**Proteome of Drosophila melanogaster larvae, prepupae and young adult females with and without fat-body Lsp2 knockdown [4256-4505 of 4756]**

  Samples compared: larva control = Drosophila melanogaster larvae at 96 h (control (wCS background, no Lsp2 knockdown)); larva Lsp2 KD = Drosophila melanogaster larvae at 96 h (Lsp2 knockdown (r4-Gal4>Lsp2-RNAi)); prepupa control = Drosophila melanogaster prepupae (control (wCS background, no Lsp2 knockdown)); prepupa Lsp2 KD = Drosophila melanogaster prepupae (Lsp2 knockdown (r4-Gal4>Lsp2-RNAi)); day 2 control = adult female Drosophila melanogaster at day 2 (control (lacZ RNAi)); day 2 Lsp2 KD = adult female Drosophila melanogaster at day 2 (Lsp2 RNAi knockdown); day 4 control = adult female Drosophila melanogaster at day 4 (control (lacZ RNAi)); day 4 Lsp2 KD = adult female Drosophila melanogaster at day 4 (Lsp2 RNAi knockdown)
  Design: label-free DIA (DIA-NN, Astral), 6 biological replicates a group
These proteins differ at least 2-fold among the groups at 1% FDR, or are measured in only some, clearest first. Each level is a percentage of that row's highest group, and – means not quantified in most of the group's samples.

Gene	Protein name	larva control	larva Lsp2 KD	prepupa control	prepupa Lsp2 KD	day 2 control	day 2 Lsp2 KD	day 4 control	day 4 Lsp2 KD
esc	Polycomb protein esc	–	–	75	100	56	58	51	35
Psf3	DNA replication complex GINS protein PSF3	72	–	100	89	48	41	69	58
VhaM9.7-c	V-type proton ATPase subunit	–	–	48	48	94	100	65	64
armi	Probable RNA helicase armi	–	–	100	76	–	47	48	48
mud	Mushroom body defect, isoform L	–	–	100	65	50	52	49	49
Pka-C3	cAMP-dependent protein kinase catalytic subunit 3	73	100	49	55	75	65	68	71
hng1	CG9437 protein	100	–	91	80	75	68	46	51
24639695	Uncharacterized protein	–	–	46	63	100	86	92	86
Cyp4ac3	Probable cytochrome P450 4ac3	–	–	46	96	50	50	99	100
ssp3	LD01527p	44	47	100	57	44	48	51	51
z	Regulatory protein zeste	–	–	53	50	100	96	93	88
Dmel\CG7800	FI02011p	–	–	61	64	90	100	61	77
Dmel\CG11951	Aminopeptidase	–	–	42	45	100	94	83	95
GNBP-like3	GNBP-like 3	–	–	–	–	100	57	46	50
Pli	Protein pellino	–	–	56	63	97	92	99	100
SNRPG	Probable small nuclear ribonucleoprotein G	–	–	100	83	60	62	50	65
Dmel\CG9067	Trafficking protein particle complex subunit 2-like protein	–	–	50	49	74	100	75	85
plh	IP08061p	–	–	–	–	40	54	82	100
Rip11	Rab11 interacting protein, isoform A	51	42	98	100	87	69	94	93
PolE1	DNA polymerase epsilon catalytic subunit 1	100	93	32	35	–	–	–	–
Dmel\CG12253	LD32974p	–	–	46	52	91	100	88	89
NimB5	IP09831p	100	83	76	69	48	43	46	61
Ugt316A1	LD38128p	–	–	47	44	100	73	82	91
tsl	Torso-like protein	–	–	79	100	49	56	61	63
CG43867	Uncharacterized protein CG43867	–	–	–	51	86	100	92	93
Hmg-2	High mobility group protein 2	–	–	98	100	42	50	53	56
spict	Spichthyin, isoform B	47	49	60	100	61	57	67	66
Srx	Sulfiredoxin	–	–	100	43	–	–	–	–
Svip	Small VCP interacting protein, isoform A	–	–	44	81	94	100	67	95
CG14105	Tetratricopeptide repeat protein 36 homolog	–	–	–	–	71	61	100	53
PGAP5	Metallophosphoesterase 1 homolog	71	100	43	49	67	76	49	52
HSPC300	FI14118p	–	–	100	97	57	60	58	71
Dmel\CG6843	CBF1-interacting co-repressor CIR N-terminal domain-containing protein	–	–	94	100	–	23	32	–
Acbp4	Acyl-CoA binding protein 4	58	46	100	79	–	–	–	–
TU37B1	LD29741p	–	–	93	100	50	68	48	48
Dmel\CG16995	FI16842p1	95	79	73	100	–	–	–	–
Ubc6	Ubiquitin-conjugating enzyme E2-17 kDa	–	–	51	41	94	100	91	89
CG10681	KxDL motif-containing protein CG10681	–	–	36	32	80	59	90	100
Chmp1	Charged multivesicular body protein 1, isoform A	–	–	100	86	67	57	68	67
GstE2	Glutathione S transferase E2	–	–	–	43	74	74	100	93
Dmel\CG11436	LD19190p	–	–	68	100	43	37	86	67
Polr2J	DNA-directed RNA polymerase II subunit RPB11	–	–	50	47	77	100	100	94
Dmel\CG3823	GH10083p	–	–	50	42	90	100	87	81
Dmel\CG41378	Uncharacterized protein, isoform C	41	–	86	100	51	68	56	64
AANATL3	Arylalkylamine N-acetyltransferase-like 3	–	100	–	48	–	–	–	–
olf413	MOXD1 homolog 2	–	–	59	43	100	92	84	92
Dmel\CG12715	Glycosyltransferase family 92 protein	58	–	100	50	–	–	–	–
morgue	E2 ubiquitin-conjugating enzyme	–	–	43	–	100	93	75	81
Stat92E	Signal transducer and activator of transcription	–	–	67	64	77	83	100	83
Ccp84Aa	Ccp84Aa	–	–	92	72	100	63	47	43
Tsp42Ef	Tetraspanin	82	94	46	59	93	66	99	100
Dmel\CG32163	Protein NATD1	–	–	46	–	93	100	83	92
Dmel\CG1622	Pre-mRNA-splicing factor 38	49	–	70	65	93	100	81	85
Gyc76C	Receptor-type guanylate cyclase Gyc76C	50	–	100	86	70	65	54	59
Dmel\CG7706	FHA domain-containing protein	67	66	100	91	54	49	79	85
Dmel\CG9628	GEO05070p1	–	–	56	47	53	82	79	100
d4	D4, isoform D	80	–	48	47	100	92	82	77
CG5262	Transmembrane protein 104 homolog	100	69	63	79	29	43	36	37
Obp51a	Odorant binding protein c	–	–	–	–	34	80	100	63
Tmtc3	Protein O-mannosyl-transferase Tmtc3	–	–	100	92	41	46	43	43
Dmel\CG14695	IP09589p	100	88	45	44	–	–	–	–
Dmel\CG10465	RE57120p	–	–	61	48	100	97	81	77
Dlip1	Dorsal interacting protein 1, isoform A	–	–	40	–	100	94	66	76
mthl9	Probable G-protein coupled receptor Mth-like 9	–	–	42	60	100	84	65	64
AC	GH08173p	–	–	100	78	37	50	34	50
Dmel\CG16727	LP02775p	73	69	54	100	–	–	–	–
spel1	DNA mismatch repair protein spellchecker 1	62	46	100	72	46	48	50	51
Cyp4d14	Probable cytochrome P450 4d14	100	63	53	57	–	–	–	–
rho-7	Presenilins-associated rhomboid-like protein, mitochondrial	100	97	45	52	70	62	81	71
Afti	Aftiphilin, isoform E	75	–	88	100	48	48	49	55
betaG	IP10750p	82	100	45	56	59	57	48	48
NitFhit	Nitrilase and fragile histidine triad fusion protein NitFhit	–	–	64	68	86	85	100	91
CG10977	Uncharacterized protein, isoform F	100	57	49	47	49	48	53	48
ImpE2	20-hydroxyecdysone protein	–	–	100	70	–	–	–	–
Cdc16	Cell division cycle 16	–	–	62	62	96	97	100	92
Drak	Death-associated protein kinase related	–	–	49	29	77	92	100	66
Naxd	ATP-dependent (S)-NAD(P)H-hydrate dehydratase	–	–	80	59	89	96	100	97
Rubicon	Rubicon, isoform A	60	66	47	61	100	91	73	65
Spn77Bc	GH21475p	–	–	37	–	36	100	53	57
ZnT86D	LD23375p	–	–	62	100	48	53	49	46
dsd	Distracted, isoform B	75	–	46	70	100	98	93	95
BcDNA:AT13539	AT13539p	95	–	70	100	65	60	42	45
Dmel\CG14095	Uncharacterized protein	–	–	–	–	67	33	77	100
DmNAT5	Transporter	–	100	41	36	52	38	54	36
Dmel\CG14414	Probable RNA-binding protein 18	–	–	–	100	38	37	44	46
Kr-h1	Krueppel homolog 1	–	–	100	94	57	72	45	74
dec	Defective chorion protein, FC177 isoform	–	–	–	–	100	62	58	39
Tmhs	LP10272p	58	65	100	70	45	53	53	58
CG18632	Uncharacterized protein, isoform E	–	–	60	51	91	81	100	94
Actbeta	Inhibin beta chain	–	–	–	–	100	82	44	48
PGRP-SA	Peptidoglycan-recognition protein SA	–	–	70	100	48	50	55	63
Top3alpha	DNA topoisomerase 3-alpha	–	–	49	45	99	100	88	90
Spt7	SAGA complex subunit Spt7	100	92	–	–	61	45	48	41
Dmel\CG30413	Salivary secreted peptide	–	100	–	–	59	38	–	–
bmm	Brummer, isoform B	–	–	100	96	50	72	94	71
Dmel\CG10062	FXNA-like protease	99	100	69	49	68	75	79	65
Dmel\CG3651	GH15431p	100	–	50	59	42	49	55	55
Dmel\CG6962	LD28817p	–	–	96	100	62	70	69	72
Dmel\CG43736	Uncharacterized protein, isoform I	65	–	61	64	100	99	80	84
PIG-A	phosphatidylinositol N-acetylglucosaminyltransferase	–	–	97	100	71	75	43	48
BTBD9	BTB/POZ domain-containing protein 9	–	–	45	–	93	100	80	88
Ripalpha	RIP-like protein	–	–	100	94	48	51	51	52
corn	Cornetto, isoform D	–	–	72	44	100	86	85	86
Dmel\CG30062	lysozyme	–	–	–	–	46	54	88	100
Dmel\CG11030	FI04466p	100	62	33	49	41	40	42	49
Cpr49Aa	Cuticular protein 49Aa	–	–	–	–	98	86	100	80
CG32919	Fatty acyl-CoA reductase	–	–	–	–	36	53	100	90
CG12508	Uncharacterized protein, isoform C	–	–	–	–	37	54	100	67
TTLL4A	Tubulin tyrosine ligase-like 4A, isoform K	–	–	–	–	98	100	59	38
Dmel\CG17712	BcDNA.GH03377	–	–	61	65	100	90	90	88
anon-SAGE:Wang-110	trypsin	–	–	–	–	35	100	77	–
Dmel\CG14259	IP09473p	–	–	–	–	92	100	80	86
Erasp	GH21666p	38	78	43	100	–	–	–	–
Dmel\CG31436	IP12392p	63	71	48	61	100	98	61	65
xit	Probable dolichyl pyrophosphate Glc1Man9GlcNAc2 alpha-1,3-glucosyltransferase	–	–	75	100	64	67	57	50
TwdlT	LP07342p	–	–	–	100	50	77	36	30
pho	Polycomb protein PHO	–	–	62	49	100	85	71	86
BthD	Selenoprotein BthD	–	–	48	43	100	76	64	63
boi	Interference hedgehog	–	–	100	61	44	40	44	53
dan	Protein distal antenna	55	100	–	–	–	–	–	–
Crz	Pro-corazonin	–	–	49	46	88	80	100	89
JMJD5	Jumonji C domain-containing protein 5	–	–	100	96	66	86	48	54
BG:BACR44L22.6	Metalloendopeptidase	44	100	–	–	–	–	–	–
Dmel\CG7888	GH09436p	–	–	–	–	65	78	91	100
tim	Protein timeless	–	–	37	–	100	73	48	47
Dmel\CG3045	GH14326p	–	–	58	100	47	48	64	71
Dmel\CG15169	Uncharacterized protein	–	–	–	–	47	84	63	100
ATPsynE	ATP synthase subunit e, mitochondrial	100	93	65	45	76	72	75	79
Kdm4B	Lysine (K)-specific demethylase 4B, isoform E	–	–	49	–	81	77	94	100
Dmel\CG42245	GEO02494p1	–	–	100	–	93	88	54	48
Hug	Protein hugin	–	–	58	47	92	96	91	100
Rif1	Telomere-associated protein RIF1	61	–	100	92	50	53	64	61
JIL-1	Chromosomal serine/threonine-protein kinase JIL-1	63	–	87	100	73	73	71	68
CG15028	Uncharacterized protein, isoform B	–	–	–	–	80	70	89	100
rdgA	Eye-specific diacylglycerol kinase	–	–	–	–	89	82	100	98
Alp8	Alkaline phosphatase	74	87	46	100	–	–	–	–
p	BLOC-2 complex member HPS5 homolog	–	–	42	–	100	88	77	79
Dmel\CG31198	Aminopeptidase	78	100	90	93	–	–	–	–
Lcp65Aa	Lcp65Aa	100	70	52	46	–	–	–	–
Pdzd8	LD34222p	–	–	–	–	100	95	83	84
CG8054	GH23453p	–	56	56	77	75	84	100	86
2mit	2mit, isoform B	–	–	–	–	100	68	45	56
Alp7	Alkaline phosphatase	44	42	30	100	–	–	–	–
pkm	CHK kinase-like domain-containing protein	–	–	–	–	76	85	100	93
unc80	Protein unc-80 homolog	–	–	66	66	100	94	89	92
Lamtor5	Late endosomal/lysosomal adaptor and MAPK and MTOR activator 5	–	–	62	71	100	100	85	88
CG9817	Uncharacterized protein, isoform D	–	–	39	–	100	86	85	91
PPO3	Phenoloxidase 3	–	–	100	62	33	41	58	54
mRpL51	Large ribosomal subunit protein mL51	–	–	100	66	61	64	74	71
Strica	DREAM	69	77	91	100	–	–	–	–
Dmel\CG16779	Uncharacterized protein, isoform B	–	–	–	–	93	100	48	56
Ypel	Protein yippee-like	–	–	82	100	46	44	58	46
Obp83a	General odorant-binding protein 83a	–	–	–	–	59	68	87	100
AgmNAT	Agmatine N-acetyltransferase	–	–	41	46	100	87	86	72
Dmel\CG11839	Zinc finger protein 830	80	100	47	50	44	50	54	48
kune	Kune-kune	–	–	53	69	93	89	88	100
Ddr	Discoidin domain receptor, isoform F	–	–	–	48	100	86	71	79
AstA	Allatostatin-A	–	–	–	–	100	97	72	59
Dna2	DNA replication ATP-dependent helicase/nuclease	–	–	100	62	–	–	–	–
nesd	Protein nessun dorma	64	–	100	82	–	–	–	–
aop	Ets DNA-binding protein pokkuri	–	–	100	76	–	–	–	36
Sh	Potassium voltage-gated channel protein Shaker	–	–	–	–	100	93	68	67
Dmel\CG7326	RE39008p	100	–	69	55	55	49	48	55
Dmel\CG10680	RH02620p	–	–	–	–	100	97	65	57
Dyrk2	Dual specificity tyrosine-phosphorylation-regulated kinase 2	–	–	100	95	52	50	43	49
pck	EG:80H7.2 protein	–	–	43	39	69	75	82	100
CG32317	Uncharacterized protein, isoform C	–	–	–	100	38	43	46	40
Vajk4	LD27203p	–	–	–	–	87	95	80	100
CG9416-PA	FXNA-like protease	64	52	100	84	46	55	55	49
Ire1	non-specific serine/threonine protein kinase	66	44	59	70	90	100	86	81
PolrMT	DNA-directed RNA polymerase	100	78	64	82	86	50	37	55
CG5532	Transmembrane protein 14 homolog	–	–	100	90	52	41	44	71
PGAP3	Post-GPI attachment to proteins factor 3	–	–	–	100	–	41	–	46
Dmel\CG10321	Uncharacterized protein, isoform B	100	–	48	49	92	81	79	78
pasi2	LD42595p	100	–	43	44	50	47	43	61
Dmel\CG18870	LD43412p	–	–	–	49	94	100	61	69
Yeti	Craniofacial development protein 1	53	57	50	63	100	64	38	49
Dmel\CG42711	Uncharacterized protein	–	–	–	44	100	78	73	55
CG11141	WD repeat-containing protein CG11141	–	73	39	81	95	82	94	100
Acsx3	Luciferin 4-monooxygenase	–	–	68	68	89	76	100	93
Dmel\CG6985	LD15939p	–	–	100	73	46	48	–	–
cv-2	Crossveinless 2	–	–	–	37	88	100	85	71
Dmel\CG11854	Protein takeout	–	–	100	74	–	–	–	–
Snx16	SD19533p	–	–	53	48	80	96	97	100
Dmel\CG6432	Acyl-CoA synthetase short-chain family member 3, mitochondrial	98	100	82	62	–	–	–	–
Phf5a	PHD finger-like domain-containing protein 5A	–	–	64	60	96	88	98	100
Dmel\CG14565	RE58962p	–	–	100	39	–	–	–	–
Dmel\CG17350	IP12334p	–	–	100	–	50	71	57	41
Dmel\CG17834	FI04485p	–	–	62	100	49	36	53	58
fog	Protein folded gastrulation	–	–	100	83	80	74	51	46
rdgC	Serine/threonine-protein phosphatase with EF-hands	–	–	–	–	100	93	78	77
Lamp1	Lysosome-associated membrane glycoprotein 5	38	–	42	100	69	82	71	76
CG14103	IP21319p	–	–	100	99	59	51	54	49
Ras64B	Ras-like protein 2	–	–	100	95	76	88	75	80
prt	Portabella	–	–	–	–	46	64	100	99
Dmel\CG17111	FI17836p1	–	–	–	–	100	95	82	81
a10	Putative odorant-binding protein A10	–	–	–	–	100	87	83	84
VGAT	Vesicular GABA transporter	–	–	–	–	83	100	88	94
RpS30	Ribosomal protein S30, isoform A	–	–	100	51	75	61	52	54
Cpr76Bc	Cuticular protein 76Bc, isoform C	–	–	–	–	90	100	53	45
Dmel\CG12964	IP14311p	–	–	100	90	57	44	57	46
Dmel\CG17681	N-acetyltransferase domain-containing protein	–	–	43	100	–	–	–	–
DIP1	DISCO interacting protein 1, isoform B	–	–	–	–	100	94	83	79
RhoGAP16F	Rho GTPase activating protein at 16F, isoform E	97	100	–	–	56	67	59	45
mRpL15	Large ribosomal subunit protein uL15m	–	–	77	65	87	83	100	97
Gasz	GH09064p	–	–	100	71	44	42	81	88
Ccp84Ac	Ccp84Ac	–	–	–	–	100	69	36	68
Nckx30C	Sodium/potassium/calcium exchanger Nckx30C	–	–	–	–	100	95	87	82
Rcd2	RE54525p	–	–	44	46	91	100	71	66
Vps26	Vacuolar protein sorting-associated protein 26	–	–	90	100	80	88	82	90
tth	SD08423p	–	–	33	–	76	64	87	100
Sirt2	NAD-dependent protein deacetylase Sirt2	–	–	74	64	100	96	94	99
GluClalpha	Glutamate-gated chloride channel	–	–	–	–	96	100	86	86
Fhos	Formin homology 2 domain containing, isoform I	–	–	–	100	80	82	52	56
Dmel\CG4151	LP05252p	–	–	100	48	–	–	–	–
Septin5	Septin	–	–	100	59	–	34	–	44
su(w[a])	Protein suppressor of white apricot	88	100	75	69	63	48	62	62
CG3149	Man(5)GlcNAc(2)-PP-dolichol translocation protein RFT1	–	–	–	58	85	88	100	91
Dmel\CG17490	LD15658p	–	–	100	95	–	37	36	–
Xport-A	Exit protein of rhodopsin and TRP A	–	–	–	–	92	100	60	50
Hap40	GH09650p	–	–	58	57	73	77	70	100
Dmel\CG18585	Zinc carboxypeptidase A 1	–	–	100	75	–	–	–	–
sei	GH12235p	–	–	–	62	100	98	82	82
Dmel\CG5653	Amine oxidase domain-containing protein	–	–	–	–	89	89	95	100
BomBc1	Bomanin Bicipital 1	–	–	–	–	69	45	90	100
ATP8B	Phospholipid-transporting ATPase	–	–	–	–	97	100	75	82
anon-WO0118547.264	RH14937p	49	100	–	–	–	–	–	–
ksr	AT08303p	–	–	62	61	100	95	92	99
Dmel\CG1909	GH22690p	–	–	–	–	82	81	89	100
PH4alphaNE1	procollagen-proline 4-dioxygenase	46	100	–	–	–	–	–	–
GstO1	Glutathione S transferase O1	77	–	100	49	87	88	91	96
Pex12	Peroxisome assembly protein 12	49	50	63	100	51	49	40	54
CARPB	Carbonic anhydrase-related protein B, isoform A	–	–	100	86	47	64	49	81
dyw	Circadian clock-controlled protein daywake	–	–	–	–	100	89	67	72
Cyp313a4	Probable cytochrome P450 313a4	–	–	76	50	40	63	81	100
meng	Serine/threonine-protein kinase meng-po	–	–	100	91	69	63	46	45
Pof	Protein painting of fourth	52	–	100	81	54	58	46	49
Dmel\CG14770	GEO13396p1	–	–	–	–	100	92	46	54
Rgl	Ral guanine nucleotide dissociation stimulator-like, isoform E	–	–	100	65	46	45	51	62
Rh4	Opsin Rh4	–	–	–	–	71	68	94	100
out	BcDNA.LD28120	–	–	62	100	68	68	79	77
Obp83b	Pheromone-binding protein-related protein 6	–	–	–	–	71	69	86	100
Cpr49Ab	Cuticular protein 49Ab	–	–	–	–	100	74	64	61
Crys	Crystallin, isoform A	–	–	–	–	100	78	62	58
CG12816	TBC1 domain family member 30	–	–	70	–	97	100	92	94
Trm7-34	tRNA (guanosine(34)-2'-O)-methyltransferase	–	–	–	–	100	82	89	49
anon-WO02059370.23	RE58324p	–	–	–	–	82	87	93	100
SIDL	Trafficking protein particle complex subunit 10	66	47	71	78	95	100	88	97
Dmel\CG10984	Uncharacterized protein, isoform B	49	–	100	83	77	75	71	79
Nos	Nitric oxide synthase	–	–	–	–	99	100	86	92